Title: Protein levels across brown, subcutaneous and visceral fat of cold-exposed wild-type and adipose myoglobin knockout mice (rows 1–154 of 2772)

Brown, subcutaneous and visceral adipose tissue were taken from wild-type mice and from mice lacking myoglobin only in adipose tissue, after five days of housing at 8°C. Myoglobin is best known as the oxygen-binding protein of muscle, but it is also made by brown and beige fat cells, where it binds fatty acids and supports lipid handling and mitochondrial fat oxidation during heat production. Cold activates thermogenesis in brown fat and can induce brown-like (beige) cells in subcutaneous fat.

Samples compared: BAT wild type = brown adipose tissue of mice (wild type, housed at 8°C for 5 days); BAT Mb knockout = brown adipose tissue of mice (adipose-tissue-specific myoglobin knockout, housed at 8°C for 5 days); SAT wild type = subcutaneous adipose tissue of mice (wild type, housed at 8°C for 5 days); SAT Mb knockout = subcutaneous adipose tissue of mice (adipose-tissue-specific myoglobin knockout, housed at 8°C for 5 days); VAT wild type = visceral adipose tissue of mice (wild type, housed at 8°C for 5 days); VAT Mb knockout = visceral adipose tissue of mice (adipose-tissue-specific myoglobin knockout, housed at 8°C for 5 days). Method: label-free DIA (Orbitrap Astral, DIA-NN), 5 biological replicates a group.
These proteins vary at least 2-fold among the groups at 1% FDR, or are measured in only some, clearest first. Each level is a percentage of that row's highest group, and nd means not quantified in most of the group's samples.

symbol	accession	protein	BAT wild type	BAT Mb knockout	SAT wild type	SAT Mb knockout	VAT wild type	VAT Mb knockout
Gmpr	Q9DCZ1	GMP reductase 1	100	83	<1	<1	<1	<1
Ucp1	P12242	Mitochondrial brown fat uncoupling protein 1	100	93	<1	<1	<1	<1
Letmd1	Q924L1	LETM1 domain-containing protein 1	100	87	1	<1	<1	<1
Acot11	Q8VHQ9	Acyl-coenzyme A thioesterase 11	74	100	<1	<1	<1	<1
Fabp3	P11404	Fatty acid-binding protein, heart	73	100	1	<1	<1	<1
Cox7a1	P56392	Cytochrome c oxidase subunit 7A1, mitochondrial	90	100	1	<1	<1	<1
Gpd2	Q64521	Glycerol-3-phosphate dehydrogenase, mitochondrial	100	89	2	1	1	<1
Cpt1b	Q924X2	Carnitine O-palmitoyltransferase 1, muscle isoform	98	100	2	<1	<1	<1
Coq8a	Q60936	Atypical kinase COQ8A, mitochondrial	100	92	2	2	1	1
Gja1	P23242	Gap junction alpha-1 protein	99	100	2	2	2	2
Acss1	Q99NB1	Acetyl-coenzyme A synthetase 2-like, mitochondrial	100	96	2	2	2	2
Mtfp1	Q9CRB8	Mitochondrial fission process protein 1	100	81	3	2	1	1
Phospho1	Q8R2H9	Phosphoethanolamine/phosphocholine phosphatase	96	100	2	1	1	1
Slc25a42	Q8R0Y8	Mitochondrial coenzyme A transporter SLC25A42	93	100	3	2	2	2
Chchd7	Q8K2Q5	Coiled-coil-helix-coiled-coil-helix domain-containing protein 7	100	96	2	2	1	1
Ppif	Q99KR7	Peptidyl-prolyl cis-trans isomerase F, mitochondrial	100	82	4	4	3	3
Slc4a4	O88343	Electrogenic sodium bicarbonate cotransporter 1	94	100	4	3	3	3
Kgd4	Q9CQX8	Alpha-ketoglutarate dehydrogenase component 4	100	90	1	2	2	2
Crls1	Q80ZM8	Cardiolipin synthase (CMP-forming)	96	100	4	3	3	3
Gk	Q64516	Glycerol kinase	99	100	4	4	3	3
Acaa2	Q8BWT1	3-ketoacyl-CoA thiolase, mitochondrial	100	89	4	3	3	3
Acadvl	P50544	Very long-chain specific acyl-CoA dehydrogenase, mitochondrial	99	100	4	3	3	3
Tmem143	Q8VD26	Transmembrane protein 143	100	88	4	3	4	3
Impa2	Q91UZ5	Inositol monophosphatase 2	93	100	5	5	4	4
Mcee	Q9D1I5	Methylmalonyl-CoA epimerase, mitochondrial	100	95	3	4	4	3
Cyc1	Q9D0M3	Cytochrome c1, heme protein, mitochondrial	98	100	6	5	4	4
Afg1l	Q3V384	AFG1-like ATPase	100	100	5	3	3	3
Aco2	Q99KI0	Aconitate hydratase, mitochondrial	98	100	5	4	4	4
Ogdh	Q60597	2-oxoglutarate dehydrogenase complex component E1	100	79	5	5	4	4
Cyp2b10	P12791	Cytochrome P450 2B10	100	68	3	2	1	1
Lyrm7	Q9DA03	Complex III assembly factor LYRM7	100	74	4	4	4	3
Acot2	Q9QYR9	Acyl-coenzyme A thioesterase 2, mitochondrial	100	100	6	5	4	4
Suclg1	Q9WUM5	Succinate--CoA ligase [ADP/GDP-forming] subunit alpha, mitochondrial	100	93	7	5	4	4
Fam210a	Q8BGY7	Protein FAM210A	100	98	5	4	4	4
Sucla2	Q9Z2I9	Succinate--CoA ligase [ADP-forming] subunit beta, mitochondrial	100	96	6	5	4	5
Hadhb	Q99JY0	Trifunctional enzyme subunit beta, mitochondrial	100	88	6	5	5	5
Acadl	P51174	Long-chain specific acyl-CoA dehydrogenase, mitochondrial	100	83	6	6	4	5
Plin5	Q8BVZ1	Perilipin-5	97	100	6	3	3	3
Acsl5	Q8JZR0	Long-chain-fatty-acid--CoA ligase 5	89	100	5	6	5	5
Idh3a	Q9D6R2	Isocitrate dehydrogenase [NAD] subunit alpha, mitochondrial	100	95	7	7	5	5
Pank1	Q8K4K6	Pantothenate kinase 1	100	94	5	5	5	5
Chchd2	Q9D1L0	Coiled-coil-helix-coiled-coil-helix domain-containing protein 2	100	86	2	1	3	2
Idh3g	P70404	Isocitrate dehydrogenase [NAD] subunit gamma 1, mitochondrial	100	90	7	8	4	5
Slc25a20	Q9Z2Z6	Mitochondrial carnitine/acylcarnitine carrier protein	97	100	8	6	5	6
Hadha	Q8BMS1	Trifunctional enzyme subunit alpha, mitochondrial	93	100	9	8	6	6
Etfdh	Q921G7	Electron transfer flavoprotein-ubiquinone oxidoreductase, mitochondrial	100	89	8	7	6	6
Dnajc15	Q78YY6	DnaJ homolog subfamily C member 15	100	95	3	3	3	3
Cox17	P56394	Cytochrome c oxidase copper chaperone	100	99	2	2	2	2
Slc12a2	P55012	Solute carrier family 12 member 2	100	91	9	7	4	5
Pdp2	Q504M2	[Pyruvate dehydrogenase [acetyl-transferring]]-phosphatase 2, mitochondrial	100	76	7	5	4	4
Dlst	Q9D2G2	Dihydrolipoyllysine-residue succinyltransferase component of 2-oxoglutarate dehydrogenase complex, mitochondrial	100	87	6	5	5	5
Cmc2	Q8K199	COX assembly mitochondrial protein 2 homolog	100	88	4	4	6	5
Uqcrc1	Q9CZ13	Cytochrome b-c1 complex subunit 1, mitochondrial	100	89	10	10	7	6
Dnaja3	Q99M87	DnaJ homolog subfamily A member 3, mitochondrial	100	91	6	6	6	5
Coq9	Q8K1Z0	Ubiquinone biosynthesis protein COQ9, mitochondrial	84	100	3	4	3	2
Ndufa3	Q9CQ91	NADH dehydrogenase [ubiquinone] 1 alpha subcomplex subunit 3	100	94	5	5	4	4
Oxnad1	Q8VE38	Oxidoreductase NAD-binding domain-containing protein 1	100	88	5	4	4	4
Sdha	Q8K2B3	Succinate dehydrogenase [ubiquinone] flavoprotein subunit, mitochondrial	100	93	9	8	7	7
Grsf1	Q8C5Q4	G-rich sequence factor 1	100	92	7	7	6	5
Macrod1	Q922B1	ADP-ribose glycohydrolase MACROD1	100	99	9	8	6	5
Cox4i1	P19783	Cytochrome c oxidase subunit 4 isoform 1, mitochondrial	100	81	8	7	6	6
Acsf3	Q3URE1	Malonate--CoA ligase ACSF3, mitochondrial	99	100	9	7	6	6
Mrs2	Q5NCE8	Magnesium transporter MRS2 homolog, mitochondrial	88	100	8	7	7	6
Pdha1	P35486	Pyruvate dehydrogenase E1 component subunit alpha, somatic form, mitochondrial	100	89	9	8	7	7
Fads3	Q9JJE7	Fatty acid desaturase 3	5	6	84	97	100	99
Uqcr10	Q8R1I1	Cytochrome b-c1 complex subunit 9	100	89	7	7	5	5
Cox5a	P12787	Cytochrome c oxidase subunit 5A, mitochondrial	100	79	6	5	5	3
Uqcc2	Q9CQY6	Ubiquinol-cytochrome c reductase complex assembly factor 2	89	100	6	7	8	8
Rmdn1	Q9DCV4	Regulator of microtubule dynamics protein 1	100	83	6	5	5	6
Ndufb10	Q9DCS9	NADH dehydrogenase [ubiquinone] 1 beta subcomplex subunit 10	100	94	7	8	7	6
Ndufaf3	Q9JKL4	NADH dehydrogenase [ubiquinone] 1 alpha subcomplex assembly factor 3	94	100	8	7	7	6
Abhd11	Q8K4F5	sn-1-specific diacylglycerol lipase ABHD11	100	84	7	8	8	7
Gfm1	Q8K0D5	Elongation factor G, mitochondrial	100	91	9	9	7	7
Slc25a33	Q3TZX3	Solute carrier family 25 member 33	87	100	6	6	5	5
Gpt2	Q8BGT5	Alanine aminotransferase 2	7	5	90	100	81	79
Apoo	Q9DCZ4	MICOS complex subunit Mic26	100	84	7	7	7	7
Uqcrfs1	Q9CR68	Cytochrome b-c1 complex subunit Rieske, mitochondrial	100	90	9	8	7	6
Yars2	Q8BYL4	Tyrosine--tRNA ligase, mitochondrial	100	100	9	8	7	7
Fahd1	Q8R0F8	Oxaloacetate tautomerase FAHD1, mitochondrial	99	100	9	8	5	5
Adck1	Q9D0L4	AarF domain-containing protein kinase 1	95	100	9	9	7	8
Slc25a51	Q5HZI9	Mitochondrial nicotinamide adenine dinucleotide transporter SLC25A51	100	96	7	6	5	5
Gatd3	Q9D172	Glutamine amidotransferase-like class 1 domain-containing protein 3, mitochondrial	92	100	9	9	7	6
Prdx3	P20108	Thioredoxin-dependent peroxide reductase, mitochondrial	97	100	9	9	8	6
Q8VE95	Q8VE95	UPF0598 protein C8orf82 homolog	100	92	8	9	5	6
Uqcrb	Q9D855	Cytochrome b-c1 complex subunit 7	100	99	6	8	6	6
Mcrip2	Q9CQB2	MAPK regulated corepressor interacting protein 2	95	100	6	6	5	4
Sfxn5	Q925N0	Sideroflexin-5	100	92	9	7	6	7
Plin2	P43883	Perilipin-2	83	100	4	5	6	6
Acot13	Q9CQR4	Acyl-coenzyme A thioesterase 13	100	76	5	3	4	5
mt-Co3	P00416	Cytochrome c oxidase subunit 3	100	78	10	10	6	9
Ndufs8	Q8K3J1	NADH dehydrogenase [ubiquinone] iron-sulfur protein 8, mitochondrial	100	100	9	8	8	7
Mtres1	Q9CQF4	Mitochondrial transcription rescue factor 1	100	93	7	8	6	5
Taco1	Q8K0Z7	Translational activator of cytochrome c oxidase 1	95	100	10	10	7	8
Hccs	P53702	Holocytochrome c-type synthase	100	94	9	8	7	8
Ndufa8	Q9DCJ5	NADH dehydrogenase [ubiquinone] 1 alpha subcomplex subunit 8	100	91	7	8	7	6
Ndufa5	Q9CPP6	NADH dehydrogenase [ubiquinone] 1 alpha subcomplex subunit 5	100	100	9	9	8	7
Ndufa11	Q9D8B4	NADH dehydrogenase [ubiquinone] 1 alpha subcomplex subunit 11	100	96	9	10	7	8
Ndufs2	Q91WD5	NADH dehydrogenase [ubiquinone] iron-sulfur protein 2, mitochondrial	100	78	9	8	7	7
C1qbp	O35658	Complement component 1 Q subcomponent-binding protein, mitochondrial	95	100	2	2	4	2
Mecr	Q9DCS3	Enoyl-[acyl-carrier-protein] reductase, mitochondrial	100	83	9	9	7	7
Them4	Q3UUI3	Acyl-coenzyme A thioesterase THEM4	100	89	7	6	5	6
Dld	O08749	Dihydrolipoyl dehydrogenase, mitochondrial	100	76	8	8	7	7
Coq7	P97478	NADPH-dependent 3-demethoxyubiquinone 3-hydroxylase, mitochondrial	93	100	11	11	8	7
Romo1	P60603	Reactive oxygen species modulator 1	97	100	7	5	5	6
Fam162a	Q9D6U8	Protein FAM162A	100	96	7	8	7	7
Ndufaf4	Q9D1H6	NADH dehydrogenase [ubiquinone] 1 alpha subcomplex assembly factor 4	100	83	9	8	8	7
Endog	O08600	Endonuclease G, mitochondrial	100	96	10	9	8	9
Crat	P47934	Carnitine O-acetyltransferase	100	86	8	6	6	6
Fh	P97807	Fumarate hydratase, mitochondrial	100	96	10	7	8	8
Nnat	Q61979	Neuronatin	4	6	100	90	56	65
Txnrd2	Q9JLT4	Thioredoxin reductase 2, mitochondrial	100	94	8	9	8	8
Ndufa1	O35683	NADH dehydrogenase [ubiquinone] 1 alpha subcomplex subunit 1	100	83	7	7	7	6
Uqcrq	Q9CQ69	Cytochrome b-c1 complex subunit 8	100	93	12	8	8	6
Cycs	P62897	Cytochrome c, somatic	100	82	6	7	5	5
Mlycd	Q99J39	Malonyl-CoA decarboxylase, mitochondrial	100	88	8	10	8	9
Ucp3	P56501	Putative mitochondrial transporter UCP3	100	93	9	5	5	6
Vwa8	Q8CC88	von Willebrand factor A domain-containing protein 8	99	100	12	11	9	9
Cavin3	Q91VJ2	Caveolae-associated protein 3	8	7	97	82	100	88
Ptges2	Q8BWM0	Prostaglandin E synthase 2	100	86	9	9	7	8
Timmdc1	Q8BUY5	Complex I assembly factor TIMMDC1, mitochondrial	100	87	7	8	10	8
Sdhd	Q9CXV1	Succinate dehydrogenase [ubiquinone] cytochrome b small subunit, mitochondrial	100	88	6	5	5	6
Coa7	Q921H9	Cytochrome c oxidase assembly factor 7	100	94	9	10	9	9
Coa3	Q9D2R6	Cytochrome c oxidase assembly factor 3 homolog, mitochondrial	100	80	7	7	10	8
Ndufb7	Q9CR61	NADH dehydrogenase [ubiquinone] 1 beta subcomplex subunit 7	100	89	8	9	6	7
Mtnd5	P03921	NADH-ubiquinone oxidoreductase chain 5	100	82	9	9	7	7
Ndufaf5	A2APY7	Arginine-hydroxylase NDUFAF5, mitochondrial	100	97	11	10	8	9
Mtco1	P00397	Cytochrome c oxidase subunit 1	100	98	3	4	2	3
Uqcrc2	Q9DB77	Cytochrome b-c1 complex subunit 2, mitochondrial	100	91	9	7	7	7
Ndufb9	Q9CQJ8	NADH dehydrogenase [ubiquinone] 1 beta subcomplex subunit 9	100	99	9	9	8	7
Dlat	Q8BMF4	Dihydrolipoyllysine-residue acetyltransferase component of pyruvate dehydrogenase complex, mitochondrial	100	87	11	11	8	9
Letm1	Q9Z2I0	Mitochondrial proton/calcium exchanger protein	100	83	10	10	8	9
Ndufv1	Q91YT0	NADH dehydrogenase [ubiquinone] flavoprotein 1, mitochondrial	100	89	11	9	8	8
Abcb8	Q9CXJ4	Mitochondrial potassium channel ATP-binding subunit	100	91	11	8	7	7
Decr1	Q9CQ62	2,4-dienoyl-CoA reductase [(3E)-enoyl-CoA-producing], mitochondrial	100	77	11	10	9	9
Ndufa9	Q9DC69	NADH dehydrogenase [ubiquinone] 1 alpha subcomplex subunit 9, mitochondrial	99	100	10	10	7	8
Cox15	Q8BJ03	Heme A synthase COX15	100	90	11	13	10	11
Ndufa2	Q9CQ75	NADH dehydrogenase [ubiquinone] 1 alpha subcomplex subunit 2	100	93	11	9	8	8
Ndufa12	Q7TMF3	NADH dehydrogenase [ubiquinone] 1 alpha subcomplex subunit 12	100	86	11	7	7	8
Pisd	Q8BSF4	Phosphatidylserine decarboxylase proenzyme, mitochondrial	100	95	12	11	8	9
Ndufs6	P52503	NADH dehydrogenase [ubiquinone] iron-sulfur protein 6, mitochondrial	100	96	8	8	7	7
Pdhb	Q9D051	Pyruvate dehydrogenase E1 component subunit beta, mitochondrial	100	81	10	7	7	7
Smim20	D3Z7Q2	Small integral membrane protein 20	98	100	7	8	5	7
Aifm1	Q9Z0X1	Apoptosis-inducing factor 1, mitochondrial	100	81	12	12	11	10
Tmem186	Q9CR76	Transmembrane protein 186	96	100	10	12	7	8
Etfb	Q9DCW4	Electron transfer flavoprotein subunit beta	100	89	12	9	8	9
Tstd3	Q9D0B5	Thiosulfate sulfurtransferase/rhodanese-like domain-containing protein 3	100	99	7	9	8	8
Q0VG49	Q0VG49	Uncharacterized protein C15orf61 homolog	100	96	11	8	5	6
Me3	Q8BMF3	NADP-dependent malic enzyme, mitochondrial	100	86	8	10	10	9
Timm17a	Q9Z0V8	Mitochondrial import inner membrane translocase subunit Tim17-A	99	100	7	8	6	4
Ndufa6	Q9CQZ5	NADH dehydrogenase [ubiquinone] 1 alpha subcomplex subunit 6	100	100	9	8	8	8
Impdh1	P50096	Inosine-5'-monophosphate dehydrogenase 1	100	82	9	8	9	8
Ndufs5	Q99LY9	NADH dehydrogenase [ubiquinone] iron-sulfur protein 5	100	81	8	7	7	7
Cs	Q9CZU6	Citrate synthase, mitochondrial	100	72	9	7	7	7
Mmaa	Q8C7H1	Methylmalonic aciduria type A homolog, mitochondrial	100	98	11	9	8	8

The proteins that peak in brown fat are mostly mitochondrial and thermogenic, including the uncoupling protein Ucp1, Gpd2, Cpt1b, Cox7a1 and enzymes of fatty acid oxidation and the citric acid cycle. In the subcutaneous and visceral depots these proteins sit at only a few percent of their brown-fat level, so cold-induced browning of subcutaneous fat leaves it far from brown fat in thermogenic protein content. Wild-type and knockout brown fat are broadly similar for these proteins, while the basement-membrane collagen Col15a1 is higher in the white depots than in brown fat.